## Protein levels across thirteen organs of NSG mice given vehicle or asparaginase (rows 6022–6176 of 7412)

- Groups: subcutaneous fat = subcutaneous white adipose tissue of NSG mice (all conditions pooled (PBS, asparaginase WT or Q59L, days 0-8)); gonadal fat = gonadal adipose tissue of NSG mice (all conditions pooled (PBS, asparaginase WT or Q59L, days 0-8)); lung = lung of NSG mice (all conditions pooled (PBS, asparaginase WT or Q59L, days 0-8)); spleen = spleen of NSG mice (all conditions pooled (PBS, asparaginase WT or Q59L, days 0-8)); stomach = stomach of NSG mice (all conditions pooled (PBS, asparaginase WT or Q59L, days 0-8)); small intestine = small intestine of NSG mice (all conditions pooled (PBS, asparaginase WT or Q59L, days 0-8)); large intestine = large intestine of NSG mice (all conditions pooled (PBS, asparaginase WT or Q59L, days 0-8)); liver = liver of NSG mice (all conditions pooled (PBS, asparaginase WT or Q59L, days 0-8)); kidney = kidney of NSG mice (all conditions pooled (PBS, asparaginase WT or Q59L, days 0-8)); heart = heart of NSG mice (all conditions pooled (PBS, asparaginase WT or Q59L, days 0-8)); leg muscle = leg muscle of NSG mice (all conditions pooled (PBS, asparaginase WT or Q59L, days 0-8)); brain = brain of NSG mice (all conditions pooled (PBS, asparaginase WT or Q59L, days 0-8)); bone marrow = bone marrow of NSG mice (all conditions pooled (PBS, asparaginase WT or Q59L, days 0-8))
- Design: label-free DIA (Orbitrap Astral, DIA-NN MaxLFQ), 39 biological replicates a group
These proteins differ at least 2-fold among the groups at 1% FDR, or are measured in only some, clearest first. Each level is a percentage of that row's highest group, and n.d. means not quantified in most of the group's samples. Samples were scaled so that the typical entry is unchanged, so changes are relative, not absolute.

| gene | subcutaneous fat | gonadal fat | lung | spleen | stomach | small intestine | large intestine | liver | kidney | heart | leg muscle | brain | bone marrow |
| --- | --- | --- | --- | --- | --- | --- | --- | --- | --- | --- | --- | --- | --- |
| Erbin | 46 | 45 | 98 | 73 | 67 | 63 | 100 | 65 | 81 | 50 | 60 | 49 | 71 |
| Fam13a | 82 | 100 | n.d. | n.d. | n.d. | n.d. | 37 | n.d. | 68 | n.d. | n.d. | n.d. | n.d. |
| Sbds | 67 | 94 | 84 | 100 | 60 | 74 | 91 | 94 | 62 | 55 | 45 | 50 | 88 |
| B3gnt3 | n.d. | n.d. | n.d. | n.d. | 45 | 100 | 73 | n.d. | n.d. | n.d. | n.d. | n.d. | n.d. |
| Tsnax | 88 | 92 | 85 | 85 | 73 | 47 | 84 | 45 | 59 | 47 | 63 | 100 | 82 |
| Lztfl1 | 66 | 71 | 53 | 51 | 63 | 72 | 64 | 51 | 100 | 75 | 56 | 97 | 45 |
| Prkg2 | n.d. | n.d. | 57 | n.d. | n.d. | 100 | 31 | n.d. | n.d. | n.d. | n.d. | 35 | n.d. |
| Tcerg1 | 54 | 50 | 50 | 76 | 45 | 74 | 76 | 57 | 47 | 45 | 52 | 72 | 100 |
| Prrc2a | 56 | 61 | 63 | 45 | 46 | 96 | 68 | 100 | 80 | 53 | 58 | 82 | 45 |
| Psmd12 | 61 | 73 | 53 | 91 | 61 | 45 | 55 | 73 | 62 | 67 | 100 | 69 | 91 |
| Phospho2 | n.d. | 32 | n.d. | 43 | 34 | n.d. | 33 | 36 | n.d. | 57 | 100 | 54 | 48 |
| Ccdc22 | 80 | 80 | 68 | 77 | 66 | 56 | 68 | 67 | 100 | 52 | 45 | 68 | 67 |
| Chst12 | 56 | 53 | 45 | 40 | n.d. | n.d. | n.d. | n.d. | n.d. | n.d. | n.d. | n.d. | 100 |
| E2f4 | n.d. | 29 | 33 | 100 | 42 | n.d. | 43 | 43 | 45 | n.d. | n.d. | n.d. | 72 |
| P2rx4 | 93 | 50 | 82 | 100 | 45 | n.d. | 98 | 51 | 46 | n.d. | n.d. | n.d. | 99 |
| Mrpl32 | n.d. | n.d. | n.d. | 40 | n.d. | 61 | 59 | 62 | 47 | 100 | n.d. | 53 | 59 |
| Klhl22 | 46 | 49 | 42 | 43 | 48 | n.d. | 44 | n.d. | n.d. | n.d. | 43 | 100 | 40 |
| Olfml1 | 100 | 64 | 45 | n.d. | n.d. | n.d. | n.d. | n.d. | n.d. | n.d. | n.d. | n.d. | n.d. |
| Arhgef17 | 69 | 51 | 100 | 77 | 66 | 35 | 68 | 67 | 56 | 70 | 72 | 73 | n.d. |
| B4galt1 | n.d. | 49 | 34 | 68 | 95 | n.d. | 66 | 43 | n.d. | n.d. | n.d. | n.d. | 100 |
| Jak2 | n.d. | n.d. | 64 | 100 | 44 | n.d. | 43 | n.d. | n.d. | n.d. | n.d. | 42 | 84 |
| Ap3s1 | 93 | 100 | 59 | 60 | 57 | 52 | 57 | 54 | 59 | n.d. | n.d. | 61 | 46 |
| Rnf25 | 67 | 60 | 40 | 89 | 56 | 45 | 58 | 96 | 75 | 52 | 73 | 76 | 100 |
| Bub3 | 58 | 58 | 56 | 86 | 64 | 54 | 90 | 54 | 46 | 64 | 49 | 60 | 100 |
| Pid1 | 56 | 54 | 100 | n.d. | 42 | n.d. | n.d. | 67 | n.d. | n.d. | n.d. | 52 | n.d. |
| Fgd3 | n.d. | n.d. | 31 | 95 | n.d. | n.d. | n.d. | n.d. | n.d. | n.d. | n.d. | n.d. | 100 |
| Foxred1 | 35 | 40 | n.d. | n.d. | 43 | n.d. | 41 | n.d. | 70 | 99 | n.d. | 100 | n.d. |
| Ascc2 | n.d. | 45 | 46 | 83 | 67 | n.d. | 50 | 100 | n.d. | n.d. | n.d. | 38 | 80 |
| Ate1 | 54 | 72 | 58 | 71 | 50 | 60 | 66 | 46 | 49 | 77 | 100 | 74 | 66 |
| Evi2b | n.d. | n.d. | 37 | 100 | n.d. | n.d. | n.d. | n.d. | n.d. | n.d. | n.d. | n.d. | 92 |
| Plekhf1 | 64 | 57 | 47 | 46 | 70 | 66 | 44 | 48 | 68 | 49 | 100 | 38 | 67 |
| Hyal2 | 52 | 52 | 100 | n.d. | n.d. | n.d. | n.d. | n.d. | 36 | n.d. | n.d. | n.d. | n.d. |
| Rab1b | 93 | 89 | 78 | 77 | 51 | 62 | 48 | n.d. | 35 | 58 | n.d. | 100 | 62 |
| Itgb6 | n.d. | n.d. | 100 | n.d. | 96 | n.d. | 43 | n.d. | 48 | n.d. | n.d. | n.d. | n.d. |
| Spag1 | n.d. | n.d. | 27 | n.d. | 63 | n.d. | n.d. | n.d. | n.d. | n.d. | n.d. | 100 | n.d. |
| Adprs | 78 | 93 | 60 | 61 | 61 | 46 | 73 | 81 | 100 | 90 | 62 | 82 | 59 |
| Hirip3 | n.d. | n.d. | n.d. | 48 | n.d. | 100 | 49 | n.d. | n.d. | n.d. | n.d. | 40 | 70 |
| Acin1 | 54 | 46 | 61 | 65 | 51 | 100 | 83 | 89 | 92 | 62 | 57 | 49 | 62 |
| Myg1 | 59 | 60 | 46 | 83 | 67 | 100 | 65 | 76 | 87 | 62 | 54 | 47 | 100 |
| Idua | 61 | 57 | 46 | 100 | 58 | n.d. | 81 | 49 | n.d. | 82 | n.d. | n.d. | 87 |
| Upk3b | 46 | 61 | 96 | 100 | 60 | 64 | 67 | n.d. | n.d. | n.d. | n.d. | 71 | 92 |
| Mtmr10 | 44 | 50 | 100 | 57 | 67 | n.d. | 55 | 84 | 51 | n.d. | n.d. | 63 | n.d. |
| Rbm15 | 53 | 52 | 67 | 86 | 50 | 94 | 58 | 72 | 65 | 46 | n.d. | 52 | 100 |
| Mrm3 | n.d. | 36 | n.d. | 56 | 42 | n.d. | 44 | 53 | 42 | 100 | n.d. | 39 | n.d. |
| Abhd3 | 49 | 46 | n.d. | n.d. | n.d. | n.d. | n.d. | 68 | 79 | n.d. | n.d. | 100 | n.d. |
| Gnb4 | n.d. | n.d. | n.d. | 46 | n.d. | n.d. | n.d. | n.d. | n.d. | n.d. | n.d. | 100 | n.d. |
| Lzts3 | 37 | n.d. | n.d. | n.d. | n.d. | n.d. | 46 | 28 | 80 | n.d. | n.d. | 100 | n.d. |
| Tmcc3 | 62 | 67 | 74 | 67 | 50 | 54 | 46 | 59 | 99 | n.d. | n.d. | 100 | n.d. |
| Ldlr | 51 | 77 | n.d. | n.d. | 100 | 50 | 94 | 86 | n.d. | n.d. | n.d. | 24 | n.d. |
| Snf8 | 73 | 80 | 85 | 67 | 69 | 60 | 66 | 100 | 65 | 52 | 46 | 62 | 62 |
| Col4a5 | 52 | 55 | 100 | n.d. | 45 | n.d. | 41 | n.d. | 38 | 30 | n.d. | 36 | n.d. |
| Vps41 | 70 | 73 | 67 | 96 | 39 | 69 | 47 | 52 | 56 | n.d. | n.d. | 100 | 93 |
| Zdhhc17 | 50 | 31 | 83 | 54 | 44 | n.d. | 43 | n.d. | n.d. | n.d. | n.d. | 100 | 35 |
| Tbc1d22a | 58 | 56 | 75 | 100 | 40 | n.d. | 39 | n.d. | n.d. | n.d. | n.d. | 59 | 74 |
| Tarbp1 | n.d. | n.d. | n.d. | 100 | 40 | n.d. | 43 | n.d. | n.d. | n.d. | n.d. | n.d. | 100 |
| Spint2 | n.d. | n.d. | 46 | n.d. | 81 | 100 | 93 | n.d. | n.d. | n.d. | n.d. | n.d. | n.d. |
| Rps19bp1 | n.d. | n.d. | n.d. | 45 | 42 | n.d. | 76 | 100 | n.d. | n.d. | n.d. | 45 | 61 |
| Sigirr | n.d. | n.d. | 52 | 33 | 43 | n.d. | 41 | 47 | 100 | n.d. | n.d. | n.d. | n.d. |
| P2ry12 | n.d. | n.d. | n.d. | 30 | n.d. | n.d. | n.d. | n.d. | n.d. | n.d. | n.d. | 100 | n.d. |
| Mta3 | 53 | 51 | 46 | 100 | 86 | 88 | 78 | n.d. | 47 | n.d. | n.d. | 64 | 90 |
| Elapor1 | n.d. | n.d. | 55 | n.d. | 81 | n.d. | 100 | n.d. | n.d. | n.d. | n.d. | 35 | n.d. |
| Grb7 | n.d. | n.d. | 45 | n.d. | 45 | 61 | 61 | 100 | 72 | n.d. | n.d. | n.d. | n.d. |
| Zc3h11a | 51 | 47 | 71 | 76 | 52 | 84 | 75 | 100 | 61 | 46 | n.d. | 53 | 73 |
| Hvcn1 | n.d. | n.d. | 37 | 32 | n.d. | n.d. | n.d. | n.d. | n.d. | n.d. | n.d. | n.d. | 100 |
| Col4a6 | n.d. | 52 | 69 | n.d. | 100 | n.d. | 25 | n.d. | n.d. | n.d. | n.d. | n.d. | n.d. |
| Eif3d | 58 | 63 | 61 | 90 | 69 | 62 | 74 | 55 | 53 | 55 | 48 | 46 | 100 |
| Ubp1 | 45 | 38 | 52 | 54 | 79 | 100 | 69 | 41 | 52 | n.d. | n.d. | 59 | 53 |
| Trappc8 | 85 | 88 | 94 | 88 | 76 | 66 | 65 | 61 | 67 | 46 | 75 | 100 | 88 |
| Kars1 | 55 | 51 | 46 | 95 | 68 | 95 | 83 | 47 | 46 | 73 | 57 | 50 | 100 |
| Rbm22 | 47 | 48 | 51 | 78 | 46 | 100 | 69 | 69 | 52 | 69 | n.d. | 50 | 81 |
| Upf1 | 46 | 49 | 54 | 93 | 66 | 70 | 65 | 76 | 60 | 54 | 47 | 62 | 100 |
| Alpi | n.d. | n.d. | n.d. | n.d. | n.d. | 100 | 17 | n.d. | n.d. | n.d. | n.d. | n.d. | n.d. |
| Rims3 | n.d. | n.d. | n.d. | 31 | n.d. | n.d. | n.d. | n.d. | n.d. | n.d. | n.d. | 100 | n.d. |
| Sh2d3c | 44 | 52 | 100 | 55 | n.d. | n.d. | n.d. | n.d. | n.d. | n.d. | n.d. | 99 | 67 |
| Wrn | n.d. | n.d. | 49 | 100 | n.d. | n.d. | 31 | n.d. | n.d. | n.d. | n.d. | n.d. | 83 |
| Pdzd11 | n.d. | 34 | n.d. | n.d. | 63 | n.d. | 86 | 88 | 100 | n.d. | n.d. | 64 | n.d. |
| Bag6 | 56 | 70 | 61 | 53 | 52 | 69 | 47 | 61 | 46 | 58 | 50 | 100 | 54 |
| Aspscr1 | 79 | 77 | 60 | 55 | 46 | 81 | 52 | 100 | 76 | 64 | 76 | 59 | 56 |
| Becn1 | 49 | 41 | 69 | 93 | 55 | 64 | 46 | n.d. | n.d. | n.d. | n.d. | 100 | 90 |
| Exosc8 | 83 | 70 | 70 | 80 | 69 | 80 | 100 | 74 | 53 | 48 | n.d. | 46 | 73 |
| Hmgn2 | 31 | 25 | 61 | 34 | 26 | 96 | 39 | 46 | 33 | 52 | n.d. | n.d. | 100 |
| Mgmt | 92 | 100 | 47 | 47 | 80 | n.d. | 58 | 87 | 93 | 46 | n.d. | n.d. | 57 |
| Aip | 97 | 92 | 100 | 54 | 57 | 52 | 51 | 50 | 55 | 46 | 56 | 91 | 64 |
| Sting1 | 100 | 65 | 72 | 92 | n.d. | n.d. | 38 | n.d. | n.d. | n.d. | n.d. | 62 | 84 |
| Nup98 | 68 | 63 | 67 | 72 | 61 | 100 | 74 | 72 | 76 | 55 | 63 | 46 | 72 |
| Prpf4 | 48 | 49 | 58 | 93 | 55 | 81 | 76 | 46 | 57 | 51 | 51 | 54 | 100 |
| Sv2c | n.d. | n.d. | n.d. | n.d. | 29 | n.d. | 24 | n.d. | n.d. | n.d. | n.d. | 100 | n.d. |
| Kdm3b | 46 | 53 | 69 | 79 | 58 | 100 | 73 | 57 | 62 | 66 | n.d. | 53 | 96 |
| Npr1 | 47 | 44 | 100 | 50 | n.d. | n.d. | n.d. | n.d. | n.d. | n.d. | n.d. | 40 | 43 |
| Nemp1 | n.d. | 39 | 72 | 68 | 100 | n.d. | 64 | n.d. | n.d. | n.d. | n.d. | n.d. | 80 |
| Srek1 | 48 | 38 | 59 | 62 | 46 | 100 | 81 | 49 | 70 | 62 | n.d. | 68 | 44 |
| Irak4 | 51 | 47 | 59 | 100 | 57 | n.d. | 63 | n.d. | n.d. | n.d. | n.d. | n.d. | 87 |
| Rbpj | 95 | 57 | 55 | 100 | 47 | n.d. | 50 | n.d. | n.d. | n.d. | n.d. | n.d. | 96 |
| Dgkd | 51 | 36 | 59 | n.d. | 48 | 74 | 45 | n.d. | 36 | n.d. | n.d. | 100 | n.d. |
| Slc6a2 | 75 | 39 | 44 | 58 | n.d. | n.d. | 30 | n.d. | n.d. | 100 | n.d. | 73 | n.d. |
| Irs2 | 49 | 52 | 58 | 58 | 47 | n.d. | 47 | 71 | 56 | n.d. | n.d. | 100 | 56 |
| Sec13 | 78 | 82 | 57 | 47 | 83 | 100 | 86 | 100 | 92 | 68 | 92 | 47 | 52 |
| Supt6h | 51 | 50 | 66 | 85 | 62 | 59 | 61 | 49 | 54 | 47 | n.d. | 50 | 100 |
| Ttc7a | 45 | 54 | 79 | 100 | 82 | 83 | 61 | n.d. | 84 | n.d. | n.d. | n.d. | 92 |
| Prp4k | 47 | 49 | 75 | 84 | 67 | 100 | 77 | 78 | 82 | 52 | n.d. | 52 | 92 |
| Mto1 | n.d. | n.d. | n.d. | n.d. | 57 | n.d. | 36 | n.d. | 84 | 100 | n.d. | 58 | n.d. |
| Ide | 73 | 74 | 48 | 71 | 100 | 88 | 66 | 82 | 81 | 76 | 80 | 47 | 82 |
| Trip12 | 52 | 52 | 70 | 100 | 56 | 61 | 47 | 70 | 54 | 47 | n.d. | 54 | 95 |
| Pcbp1 | 61 | 67 | 50 | 100 | 67 | 47 | 70 | 99 | 57 | 53 | 52 | 59 | 84 |
| Nipbl | 45 | 56 | 64 | 66 | 52 | 100 | 51 | 61 | 60 | n.d. | n.d. | 53 | 82 |
| Ddx56 | 38 | 43 | 52 | 100 | 64 | n.d. | 65 | 60 | 40 | n.d. | n.d. | 38 | 85 |
| IntS13 | 50 | 57 | 75 | 83 | 80 | 90 | 84 | 60 | 47 | n.d. | n.d. | 48 | 100 |
| Tbc1d8 | n.d. | n.d. | 61 | 80 | 67 | n.d. | 44 | n.d. | n.d. | n.d. | n.d. | 37 | 100 |
| Lmtk2 | n.d. | 44 | 65 | 42 | 62 | 74 | 47 | n.d. | 100 | n.d. | n.d. | 71 | 65 |
| Top2a | n.d. | n.d. | 36 | 59 | 59 | 100 | 62 | n.d. | n.d. | n.d. | n.d. | n.d. | 71 |
| Spart | 71 | 58 | 85 | 57 | 47 | 50 | 57 | 97 | 55 | 68 | 64 | 100 | 48 |
| Arfgef2 | 52 | 49 | 87 | 78 | 81 | 58 | 62 | 68 | 57 | 38 | 69 | 100 | 83 |
| Tbc1d5 | 60 | 64 | 63 | 71 | 47 | 50 | 51 | 100 | 69 | 49 | 54 | 81 | 62 |
| Nup43 | 88 | 87 | 47 | 70 | 71 | 99 | 100 | 77 | 79 | 49 | 67 | 62 | 90 |
| Tiprl | 61 | 55 | 68 | 100 | 56 | 75 | 55 | 47 | 55 | 48 | 54 | 97 | 80 |
| Hs1bp3 | 100 | 95 | 75 | 99 | 55 | 47 | 68 | 91 | 89 | 75 | 56 | 51 | 78 |
| Psmd10 | 76 | 90 | 65 | 72 | 54 | 87 | 79 | 75 | 100 | 54 | 71 | 47 | 81 |
| Ngrn | n.d. | 36 | n.d. | 37 | 46 | 37 | 59 | 66 | 63 | 100 | n.d. | 38 | n.d. |
| Akr1c12 | n.d. | n.d. | n.d. | n.d. | 47 | 100 | 63 | 86 | n.d. | n.d. | n.d. | n.d. | n.d. |
| Nup107 | 66 | 44 | 85 | 89 | 67 | 68 | 63 | 47 | 51 | n.d. | n.d. | 47 | 100 |
| Wdr4 | 55 | 47 | 47 | 98 | 78 | n.d. | 86 | 97 | 92 | n.d. | n.d. | 51 | 100 |
| Aimp1 | 54 | 59 | 54 | 84 | 63 | 82 | 80 | 100 | 67 | 82 | 95 | 47 | 97 |
| Ptprn | n.d. | n.d. | n.d. | n.d. | 36 | 51 | 56 | n.d. | n.d. | n.d. | n.d. | 100 | n.d. |
| Bloc1s1 | 85 | 83 | 85 | 73 | 59 | n.d. | 47 | 76 | 79 | 100 | n.d. | 58 | 68 |
| Utp25 | n.d. | n.d. | 43 | 74 | 50 | n.d. | 50 | n.d. | n.d. | n.d. | n.d. | n.d. | 100 |
| Dnajb9 | n.d. | 38 | n.d. | n.d. | n.d. | n.d. | n.d. | 100 | 57 | n.d. | n.d. | n.d. | n.d. |
| Osbp | 47 | 48 | 76 | 64 | 100 | 70 | 86 | 56 | 63 | 81 | 86 | 83 | 63 |
| Psmc4 | 65 | 72 | 53 | 53 | 47 | 54 | 58 | 100 | 65 | 75 | 94 | 65 | 53 |
| Wbp11 | 64 | 57 | 57 | 47 | 63 | 95 | 81 | 100 | 98 | 47 | 64 | 67 | 49 |
| Ltn1 | 57 | 45 | 67 | 82 | 78 | 55 | 60 | 100 | 80 | n.d. | n.d. | 69 | 88 |
| Rpl7l1 | 46 | 39 | 55 | 100 | 82 | 82 | 76 | 64 | 54 | n.d. | n.d. | 46 | 66 |
| Psmb4 | 96 | 100 | 55 | 77 | 61 | 56 | 83 | 79 | 47 | 85 | 93 | 77 | 77 |
| Cog2 | 67 | 64 | 75 | 70 | 80 | 61 | 100 | 53 | 52 | n.d. | n.d. | 43 | 67 |
| Met | 53 | 43 | n.d. | 56 | n.d. | n.d. | 37 | 55 | 100 | n.d. | n.d. | n.d. | n.d. |
| Ctdspl2 | 68 | 46 | 100 | 46 | 49 | 81 | 63 | n.d. | n.d. | n.d. | n.d. | 49 | 76 |
| Plxnc1 | n.d. | n.d. | 45 | 42 | n.d. | n.d. | 98 | 36 | n.d. | n.d. | n.d. | 100 | 46 |
| Adcy8 | n.d. | n.d. | 28 | n.d. | n.d. | n.d. | n.d. | n.d. | n.d. | n.d. | n.d. | 100 | n.d. |
| Rassf8 | 58 | 43 | 100 | 43 | n.d. | n.d. | n.d. | 58 | 93 | n.d. | n.d. | 30 | n.d. |
| Mettl16 | n.d. | 42 | 52 | 100 | 52 | 46 | 48 | 39 | 39 | n.d. | n.d. | 54 | 82 |
| Plpp1 | n.d. | n.d. | 100 | 69 | 49 | n.d. | 28 | n.d. | n.d. | n.d. | n.d. | 54 | n.d. |
| Usp7 | 47 | 52 | 59 | 97 | 66 | 89 | 72 | 54 | 60 | 54 | 65 | 100 | 95 |
| Anapc4 | 71 | 76 | 81 | 81 | 68 | 76 | 56 | n.d. | 43 | n.d. | n.d. | 100 | 90 |
| Pisd | 45 | 56 | n.d. | n.d. | 68 | n.d. | 48 | 75 | 75 | 100 | n.d. | 81 | n.d. |
| Commd10 | 93 | 79 | 53 | 56 | 51 | 78 | 60 | 79 | 100 | 66 | 47 | 76 | 49 |
| Nol10 | n.d. | n.d. | 45 | 65 | 55 | 100 | 63 | n.d. | n.d. | n.d. | n.d. | 32 | 63 |
| Scfd2 | 77 | 100 | 55 | 64 | 67 | 72 | 46 | 61 | 44 | 68 | 65 | 57 | 66 |
| Rassf4 | n.d. | n.d. | 39 | 100 | n.d. | n.d. | n.d. | n.d. | n.d. | n.d. | n.d. | n.d. | 77 |
| Fstl1 | 100 | 49 | n.d. | n.d. | 41 | n.d. | 43 | n.d. | n.d. | n.d. | n.d. | n.d. | n.d. |
| Rbm43 | n.d. | 32 | 51 | 100 | 40 | n.d. | 45 | n.d. | n.d. | n.d. | n.d. | n.d. | 83 |
| Eif2b5 | 64 | 70 | 63 | 100 | 64 | 48 | 56 | 93 | 70 | 54 | 49 | 89 | 98 |
| Asah2 | 50 | 35 | 38 | n.d. | 58 | 100 | n.d. | 73 | 95 | n.d. | n.d. | 63 | n.d. |
| Egflam | 47 | 45 | 100 | 59 | 42 | n.d. | 33 | n.d. | 53 | 65 | n.d. | n.d. | n.d. |
| Cpeb2 | n.d. | 40 | n.d. | n.d. | 32 | n.d. | 34 | 100 | n.d. | n.d. | n.d. | 92 | n.d. |
| Osbpl9 | 90 | 100 | 58 | 62 | 51 | 74 | 48 | 57 | 79 | 62 | 86 | 60 | 60 |
| Exoc5 | 57 | 51 | 92 | 82 | 59 | 65 | 49 | 48 | 55 | 49 | n.d. | 100 | 71 |